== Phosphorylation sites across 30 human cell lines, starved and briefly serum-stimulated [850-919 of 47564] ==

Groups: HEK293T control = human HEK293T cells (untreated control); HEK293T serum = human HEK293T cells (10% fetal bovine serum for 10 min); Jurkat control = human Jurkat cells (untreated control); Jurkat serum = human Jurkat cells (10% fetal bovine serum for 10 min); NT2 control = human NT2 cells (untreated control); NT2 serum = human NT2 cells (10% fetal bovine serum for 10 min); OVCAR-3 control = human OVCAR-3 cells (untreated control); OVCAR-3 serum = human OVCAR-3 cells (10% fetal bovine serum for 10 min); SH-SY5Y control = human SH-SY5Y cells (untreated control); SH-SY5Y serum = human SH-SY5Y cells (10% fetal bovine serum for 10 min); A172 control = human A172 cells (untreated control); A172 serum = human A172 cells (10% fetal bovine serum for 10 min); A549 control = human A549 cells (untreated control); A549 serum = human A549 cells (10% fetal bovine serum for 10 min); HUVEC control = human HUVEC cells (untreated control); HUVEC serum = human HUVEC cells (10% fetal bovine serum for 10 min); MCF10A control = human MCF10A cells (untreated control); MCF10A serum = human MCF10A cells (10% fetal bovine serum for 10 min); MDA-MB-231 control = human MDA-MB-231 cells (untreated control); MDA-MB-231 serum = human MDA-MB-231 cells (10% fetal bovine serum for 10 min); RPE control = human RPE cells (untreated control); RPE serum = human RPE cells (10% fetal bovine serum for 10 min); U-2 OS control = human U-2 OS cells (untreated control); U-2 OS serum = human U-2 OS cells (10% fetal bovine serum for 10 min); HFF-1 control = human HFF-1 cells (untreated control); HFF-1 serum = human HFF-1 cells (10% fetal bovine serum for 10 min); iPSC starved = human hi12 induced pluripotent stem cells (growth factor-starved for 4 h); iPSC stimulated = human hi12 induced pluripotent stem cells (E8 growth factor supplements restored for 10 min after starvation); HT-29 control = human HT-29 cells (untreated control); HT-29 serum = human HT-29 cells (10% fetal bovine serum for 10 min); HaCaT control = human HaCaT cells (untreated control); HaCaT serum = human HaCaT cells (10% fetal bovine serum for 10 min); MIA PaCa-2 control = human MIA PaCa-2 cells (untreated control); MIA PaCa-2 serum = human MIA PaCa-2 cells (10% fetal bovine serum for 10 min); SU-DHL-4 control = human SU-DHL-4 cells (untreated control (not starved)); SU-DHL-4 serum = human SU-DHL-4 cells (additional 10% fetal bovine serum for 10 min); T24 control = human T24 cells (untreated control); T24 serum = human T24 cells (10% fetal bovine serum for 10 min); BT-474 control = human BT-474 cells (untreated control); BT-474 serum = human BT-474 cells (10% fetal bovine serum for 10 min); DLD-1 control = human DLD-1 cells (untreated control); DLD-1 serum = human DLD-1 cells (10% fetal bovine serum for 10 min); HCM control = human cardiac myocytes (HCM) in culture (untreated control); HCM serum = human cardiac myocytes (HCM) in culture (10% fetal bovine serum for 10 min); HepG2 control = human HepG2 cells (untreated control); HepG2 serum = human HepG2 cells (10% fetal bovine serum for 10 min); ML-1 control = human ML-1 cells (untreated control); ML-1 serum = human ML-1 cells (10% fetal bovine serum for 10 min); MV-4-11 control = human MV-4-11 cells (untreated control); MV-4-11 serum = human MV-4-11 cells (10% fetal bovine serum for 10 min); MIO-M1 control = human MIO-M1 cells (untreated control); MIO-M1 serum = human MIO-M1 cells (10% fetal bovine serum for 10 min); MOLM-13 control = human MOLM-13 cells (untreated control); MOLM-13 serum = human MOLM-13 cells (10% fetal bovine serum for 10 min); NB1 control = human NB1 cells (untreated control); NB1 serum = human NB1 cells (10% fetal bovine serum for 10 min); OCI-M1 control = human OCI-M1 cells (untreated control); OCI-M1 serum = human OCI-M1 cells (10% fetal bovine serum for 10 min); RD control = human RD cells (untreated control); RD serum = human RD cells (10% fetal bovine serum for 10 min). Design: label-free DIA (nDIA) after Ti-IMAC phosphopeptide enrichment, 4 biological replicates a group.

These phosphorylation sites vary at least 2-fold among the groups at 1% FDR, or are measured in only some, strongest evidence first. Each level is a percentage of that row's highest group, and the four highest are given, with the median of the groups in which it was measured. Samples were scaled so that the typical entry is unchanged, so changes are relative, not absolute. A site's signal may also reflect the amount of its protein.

{"gene_name": "SRRM1", "residue": "S450", "accession": "Q8IYB3", "description": "Serine/arginine repetitive matrix protein 1", "levels": "SU-DHL-4 control (100), SU-DHL-4 serum (89), Jurkat control (38), NT2 control (36), median of 50 (2)"}
{"gene_name": "PACS1", "residue": "T504", "accession": "Q6VY07", "description": "Phosphofurin acidic cluster sorting protein 1", "levels": "T24 control (100), T24 serum (62), HaCaT control (33), MIO-M1 control (19), median of 36 (3)"}
{"gene_name": "HIVEP3", "residue": "S2354", "accession": "Q5T1R4", "description": "Transcription factor HIVEP3", "levels": "RD control (100), RD serum (87), ML-1 control (75), ML-1 serum (68), median of 28 (9)"}
{"gene_name": "ATAD2B", "residue": "S939", "accession": "Q9ULI0", "description": "ATPase family AAA domain-containing protein 2B", "levels": "MV-4-11 serum (100), MV-4-11 control (84), MOLM-13 control (49), SU-DHL-4 control (48), median of 56 (7)"}
{"gene_name": "FRMD4A", "residue": "S667", "accession": "Q9P2Q2", "description": "FERM domain-containing protein 4A", "levels": "HCM control (100), HCM serum (91), A172 serum (24), MIO-M1 serum (20), median of 28 (6)"}
{"gene_name": "MAP1B", "residue": "S1256", "accession": "P46821", "description": "Microtubule-associated protein 1B", "levels": "HCM control (100), HCM serum (78), MIO-M1 serum (70), NB1 control (69), median of 36 (27)"}
{"gene_name": "BAG6", "residue": "T1053", "accession": "P46379", "description": "Large proline-rich protein BAG6", "levels": "HCM serum (100), BT-474 serum (98), T24 serum (87), OVCAR-3 serum (47), median of 60 (9)"}
{"gene_name": "WDR81", "residue": "S217", "accession": "Q562E7", "description": "WD repeat-containing protein 81", "levels": "T24 control (100), HFF-1 control (79), HFF-1 serum (68), T24 serum (56), median of 54 (16)"}
{"gene_name": "RIF1", "residue": "S7", "accession": "Q5UIP0", "description": "Telomere-associated protein RIF1", "levels": "OCI-M1 control (100), OCI-M1 serum (95), MOLM-13 control (63), MOLM-13 serum (60), median of 58 (12)"}
{"gene_name": "FAM83H", "residue": "S925", "accession": "Q6ZRV2", "description": "Protein FAM83H", "levels": "HaCaT serum (100), HaCaT control (85), BT-474 serum (81), BT-474 control (79), median of 42 (7)"}
{"gene_name": "LIN28B", "residue": "S54", "accession": "Q6ZN17", "description": "Protein lin-28 homolog B", "levels": "HepG2 control (100), HepG2 serum (92), iPSC starved (62), iPSC stimulated (60), median of 20 (15)"}
{"gene_name": "EXOC4", "residue": "T566", "accession": "Q96A65", "description": "Exocyst complex component 4", "levels": "HCM control (100), HCM serum (93), HFF-1 control (11), HFF-1 serum (11), median of 36 (3)"}
{"gene_name": "RAI14", "residue": "T249", "accession": "Q9P0K7", "description": "Ankycorbin", "levels": "HFF-1 serum (100), HCM serum (60), RPE serum (57), ML-1 serum (26), median of 50 (4)"}
{"gene_name": "RALGAPA1", "residue": "T754", "accession": "Q6GYQ0", "description": "Ral GTPase-activating protein subunit alpha-1", "levels": "HepG2 serum (100), HepG2 control (96), ML-1 control (38), HEK293T control (30), median of 60 (10)"}
{"gene_name": "SLC2A1", "residue": "T234", "accession": "P11166", "description": "Solute carrier family 2, facilitated glucose transporter member 1", "levels": "HepG2 serum (100), HepG2 control (80), RPE serum (44), iPSC stimulated (37), median of 40 (2)"}
{"gene_name": "CAMSAP3", "residue": "S368", "accession": "Q9P1Y5", "description": "Calmodulin-regulated spectrin-associated protein 3", "levels": "HepG2 serum (100), HepG2 control (83), BT-474 serum (63), BT-474 control (57), median of 46 (11)"}
{"gene_name": "PTMA", "residue": "S10", "accession": "P06454", "description": "Prothymosin alpha", "levels": "SU-DHL-4 serum (100), SU-DHL-4 control (93), SH-SY5Y control (85), MIA PaCa-2 serum (82), median of 48 (31)"}
{"gene_name": "NOLC1", "residue": "S643", "accession": "Q14978", "description": "Nucleolar and coiled-body phosphoprotein 1", "levels": "Jurkat control (100), HaCaT serum (92), HEK293T control (72), HaCaT control (72), median of 56 (18)"}
{"gene_name": "HRH1", "residue": "S255", "accession": "P35367", "description": "Histamine H1 receptor", "levels": "HUVEC control (100), MDA-MB-231 control (57), HUVEC serum (50), HCM control (35), median of 30 (2)"}
{"gene_name": "LIME1", "residue": "S95", "accession": "Q9H400", "description": "Lck-interacting transmembrane adapter 1", "levels": "HT-29 control (100), HT-29 serum (100), SU-DHL-4 control (28), SU-DHL-4 serum (22), median of 12 (4)"}
{"gene_name": "RASSF6", "residue": "S157", "accession": "Q6ZTQ3", "description": "Ras association domain-containing protein 6", "levels": "SU-DHL-4 serum (100), SU-DHL-4 control (86), MCF10A control (21), MCF10A serum (16), median of 20 (<1)"}
{"gene_name": "NACA", "residue": "S1089", "accession": "E9PAV3", "description": "Nascent polypeptide-associated complex subunit alpha, muscle-specific form", "levels": "RD control (100), RD serum (97), NB1 serum (20), NB1 control (18), median of 38 (<1)"}
{"gene_name": "GCC2", "residue": "T1500", "accession": "Q8IWJ2", "description": "GRIP and coiled-coil domain-containing protein 2", "levels": "HCM serum (100), HCM control (69), MDA-MB-231 serum (64), ML-1 serum (63), median of 56 (8)"}
{"gene_name": "SPECC1", "residue": "S55", "accession": "Q5M775", "description": "Cytospin-B", "levels": "MIO-M1 serum (100), MIO-M1 control (98), MV-4-11 serum (96), MV-4-11 control (87), median of 34 (7)"}
{"gene_name": "SON", "residue": "S998", "accession": "P18583", "description": "Protein SON", "levels": "SH-SY5Y control (100), MIO-M1 serum (73), SH-SY5Y serum (68), HEK293T control (44), median of 50 (11)"}
{"gene_name": "USP20", "residue": "S333", "accession": "Q9Y2K6", "description": "Ubiquitin carboxyl-terminal hydrolase 20", "levels": "MCF10A control (100), MCF10A serum (83), RPE serum (60), MV-4-11 control (58), median of 60 (14)"}
{"gene_name": "AP3S1", "residue": "S191", "accession": "Q92572", "description": "AP-3 complex subunit sigma-1", "levels": "HCM serum (100), HCM control (80), HFF-1 serum (66), RD control (48), median of 36 (3)"}
{"gene_name": "RAPGEF6", "residue": "S1179", "accession": "Q8TEU7", "description": "Rap guanine nucleotide exchange factor 6", "levels": "ML-1 serum (100), HFF-1 serum (77), ML-1 control (60), OVCAR-3 control (34), median of 56 (6)"}
{"gene_name": "CARMIL2", "residue": "S1315", "accession": "Q6F5E8", "description": "Capping protein, Arp2/3 and myosin-I linker protein 2", "levels": "NB1 control (100), NB1 serum (95), Jurkat serum (81), Jurkat control (80), median of 42 (9)"}
{"gene_name": "PKP2", "residue": "S251", "accession": "Q99959", "description": "Plakophilin-2", "levels": "MCF10A control (100), DLD-1 control (100), HT-29 serum (95), DLD-1 serum (94), median of 52 (25)"}
{"gene_name": "CEP170B", "residue": "S853", "accession": "Q9Y4F5", "description": "Centrosomal protein of 170 kDa protein B", "levels": "HFF-1 control (100), HaCaT control (86), HFF-1 serum (82), MCF10A control (80), median of 58 (28)"}
{"gene_name": "DST", "residue": "S2919", "accession": "Q03001", "description": "Dystonin", "levels": "RPE control (100), HFF-1 control (93), HFF-1 serum (88), HUVEC control (58), median of 42 (6)"}
{"gene_name": "ARHGAP29", "residue": "S949", "accession": "Q52LW3", "description": "Rho GTPase-activating protein 29", "levels": "T24 serum (100), OVCAR-3 control (93), HaCaT control (47), T24 control (46), median of 20 (3)"}
{"gene_name": "AMPD2", "residue": "S46", "accession": "Q01433", "description": "AMP deaminase 2", "levels": "HCM control (100), ML-1 control (65), HFF-1 control (52), HCM serum (49), median of 60 (12)"}
{"gene_name": "MAP1B", "residue": "T1067", "accession": "P46821", "description": "Microtubule-associated protein 1B", "levels": "MIO-M1 serum (100), MIO-M1 control (97), NB1 control (85), NB1 serum (72), median of 44 (27)"}
{"gene_name": "GPKOW", "residue": "S42", "accession": "Q92917", "description": "G-patch domain and KOW motifs-containing protein", "levels": "Jurkat control (100), MIA PaCa-2 control (93), MIA PaCa-2 serum (91), T24 serum (69), median of 42 (<1)"}
{"gene_name": "EPRS1", "residue": "S747", "accession": "P07814", "description": "Bifunctional glutamate/proline--tRNA ligase", "levels": "HCM serum (100), MIO-M1 serum (70), HCM control (51), HT-29 serum (45), median of 38 (11)"}
{"gene_name": "IRS2", "residue": "S1149", "accession": "Q9Y4H2", "description": "Insulin receptor substrate 2", "levels": "SH-SY5Y control (100), NT2 control (87), SH-SY5Y serum (82), OVCAR-3 control (74), median of 42 (26)"}
{"gene_name": "DAB2", "residue": "S401", "accession": "P98082", "description": "Disabled homolog 2", "levels": "RPE serum (100), A172 control (96), HCM serum (96), A172 serum (93), median of 48 (10)"}
{"gene_name": "RAB23", "residue": "T208", "accession": "Q9ULC3", "description": "Ras-related protein Rab-23", "levels": "HFF-1 serum (100), HFF-1 control (84), HCM serum (62), HCM control (56), median of 48 (4)"}
{"gene_name": "RPS6KA1", "residue": "S380", "accession": "Q15418", "description": "Ribosomal protein S6 kinase alpha-1", "levels": "MCF10A serum (100), ML-1 serum (74), DLD-1 serum (61), HaCaT serum (39), median of 60 (8)"}
{"gene_name": "LMNA", "residue": "S636", "accession": "P02545", "description": "Prelamin-A/C", "levels": "HFF-1 serum (100), HFF-1 control (95), RPE control (48), HT-29 serum (39), median of 56 (8)"}
{"gene_name": "ZYX", "residue": "S202", "accession": "Q15942", "description": "Zyxin", "levels": "HUVEC control (100), HFF-1 control (94), HCM control (90), HUVEC serum (80), median of 54 (25)"}
{"gene_name": "TNS1", "residue": "S1088", "accession": "Q9HBL0", "description": "Tensin-1", "levels": "RPE serum (100), HFF-1 serum (99), U-2 OS serum (43), MDA-MB-231 serum (22), median of 38 (2)"}
{"gene_name": "SOWAHB", "residue": "S106", "accession": "A6NEL2", "description": "Ankyrin repeat domain-containing protein SOWAHB", "levels": "HT-29 control (100), HT-29 serum (97), DLD-1 control (34), OVCAR-3 control (25), median of 22 (2)"}
{"gene_name": "ADRA2C", "residue": "S358", "accession": "P18825", "description": "Alpha-2C adrenergic receptor", "levels": "ML-1 control (100), HepG2 control (95), ML-1 serum (86), HepG2 serum (86), median of 24 (10)"}
{"gene_name": "TMX2", "residue": "S288", "accession": "Q9Y320", "description": "Thioredoxin-related transmembrane protein 2", "levels": "HaCaT control (100), Jurkat serum (95), HaCaT serum (93), NT2 control (91), median of 58 (41)"}
{"gene_name": "IMUP", "residue": "S29", "accession": "Q9GZP8", "description": "Immortalization up-regulated protein", "levels": "OVCAR-3 control (100), A549 control (85), OVCAR-3 serum (84), MDA-MB-231 control (77), median of 38 (28)"}
{"gene_name": "FHIP1B", "residue": "S859", "accession": "Q8N612", "description": "FHF complex subunit HOOK-interacting protein 1B", "levels": "MIO-M1 serum (100), MDA-MB-231 serum (73), HCM control (69), HT-29 control (68), median of 60 (16)"}
{"gene_name": "PALMD", "residue": "T271", "accession": "Q9NP74", "description": "Palmdelphin", "levels": "HUVEC control (100), HUVEC serum (44), RD serum (34), HCM control (28), median of 18 (16)"}
{"gene_name": "AKAP13", "residue": "S2720", "accession": "Q12802", "description": "A-kinase anchor protein 13", "levels": "HT-29 serum (100), HFF-1 serum (85), HT-29 control (83), HCM serum (76), median of 52 (11)"}
{"gene_name": "IRF6", "residue": "S424", "accession": "O14896", "description": "Interferon regulatory factor 6", "levels": "MCF10A serum (100), MCF10A control (46), HaCaT serum (31), DLD-1 serum (22), median of 16 (5)"}
{"gene_name": "ARID1A", "residue": "S772", "accession": "O14497", "description": "AT-rich interactive domain-containing protein 1A", "levels": "SH-SY5Y control (100), NT2 control (78), SH-SY5Y serum (77), SU-DHL-4 control (66), median of 60 (30)"}
{"gene_name": "MAP1B", "residue": "S1443", "accession": "P46821", "description": "Microtubule-associated protein 1B", "levels": "A172 serum (100), NB1 control (89), A172 control (89), NB1 serum (84), median of 40 (29)"}
{"gene_name": "VIM", "residue": "S56", "accession": "P08670", "description": "Vimentin", "levels": "HFF-1 control (100), HCM control (87), HFF-1 serum (77), MIO-M1 control (76), median of 52 (18)"}
{"gene_name": "AHNAK", "residue": "S4069", "accession": "Q09666", "description": "Neuroblast differentiation-associated protein AHNAK", "levels": "HFF-1 serum (100), HFF-1 control (77), MIO-M1 serum (52), OVCAR-3 control (34), median of 22 (2)"}
{"gene_name": "AHNAK", "residue": "S5857", "accession": "Q09666", "description": "Neuroblast differentiation-associated protein AHNAK", "levels": "HFF-1 control (100), HFF-1 serum (83), MIO-M1 serum (48), HUVEC serum (37), median of 56 (3)"}
{"gene_name": "SQSTM1", "residue": "S170", "accession": "Q13501", "description": "Sequestosome-1", "levels": "OCI-M1 serum (100), OCI-M1 control (97), OVCAR-3 control (82), OVCAR-3 serum (69), median of 40 (3)"}
{"gene_name": "EVA1A", "residue": "S114", "accession": "Q9H8M9", "description": "Protein eva-1 homolog A", "levels": "HFF-1 control (100), RPE control (84), HepG2 control (59), HepG2 serum (58), median of 42 (13)"}
{"gene_name": "SEMA6B", "residue": "T713", "accession": "Q9H3T3", "description": "Semaphorin-6B", "levels": "HUVEC serum (100), HUVEC control (72), U-2 OS control (70), NT2 serum (65), median of 26 (15)"}
{"gene_name": "DAB2", "residue": "S227", "accession": "P98082", "description": "Disabled homolog 2", "levels": "HUVEC serum (100), HCM serum (75), HFF-1 serum (67), HUVEC control (60), median of 36 (5)"}
{"gene_name": "SCCPDH", "residue": "S254", "accession": "Q8NBX0", "description": "Saccharopine dehydrogenase-like oxidoreductase", "levels": "NB1 control (100), NB1 serum (90), HepG2 control (78), HepG2 serum (74), median of 40 (13)"}
{"gene_name": "MAP1B", "residue": "S1618", "accession": "P46821", "description": "Microtubule-associated protein 1B", "levels": "MIO-M1 control (100), MIO-M1 serum (99), A172 control (53), A172 serum (44), median of 38 (15)"}
{"gene_name": "DLC1", "residue": "S544", "accession": "Q96QB1", "description": "Rho GTPase-activating protein 7", "levels": "HUVEC control (100), HUVEC serum (87), HCM serum (63), HFF-1 serum (61), median of 24 (12)"}
{"gene_name": "POF1B", "residue": "S123", "accession": "Q8WVV4", "description": "Protein POF1B", "levels": "HT-29 serum (100), HT-29 control (84), HaCaT serum (33), HaCaT control (29), median of 18 (4)"}
{"gene_name": "RB1CC1", "residue": "S943", "accession": "Q8TDY2", "description": "RB1-inducible coiled-coil protein 1", "levels": "RPE control (100), ML-1 control (64), HFF-1 control (63), RPE serum (58), median of 36 (7)"}
{"gene_name": "RALGAPB", "residue": "T734", "accession": "Q86X10", "description": "Ral GTPase-activating protein subunit beta", "levels": "MCF10A serum (100), HepG2 serum (85), NB1 control (84), NB1 serum (83), median of 56 (19)"}
{"gene_name": "MYRF", "residue": "S294", "accession": "Q9Y2G1", "description": "Myelin regulatory factor", "levels": "A549 control (100), A549 serum (44), HT-29 serum (35), HT-29 control (32), median of 34 (<1)"}
{"gene_name": "MCM8", "residue": "S630", "accession": "Q9UJA3", "description": "DNA helicase MCM8", "levels": "HEK293T serum (100), HEK293T control (79), BT-474 serum (54), T24 serum (49), median of 52 (13)"}
{"gene_name": "PALM2AKAP2", "residue": "S606", "accession": "Q9Y2D5", "description": "PALM2-AKAP2 fusion protein", "levels": "HCM serum (100), HFF-1 serum (82), HUVEC serum (52), HUVEC control (41), median of 56 (9)"}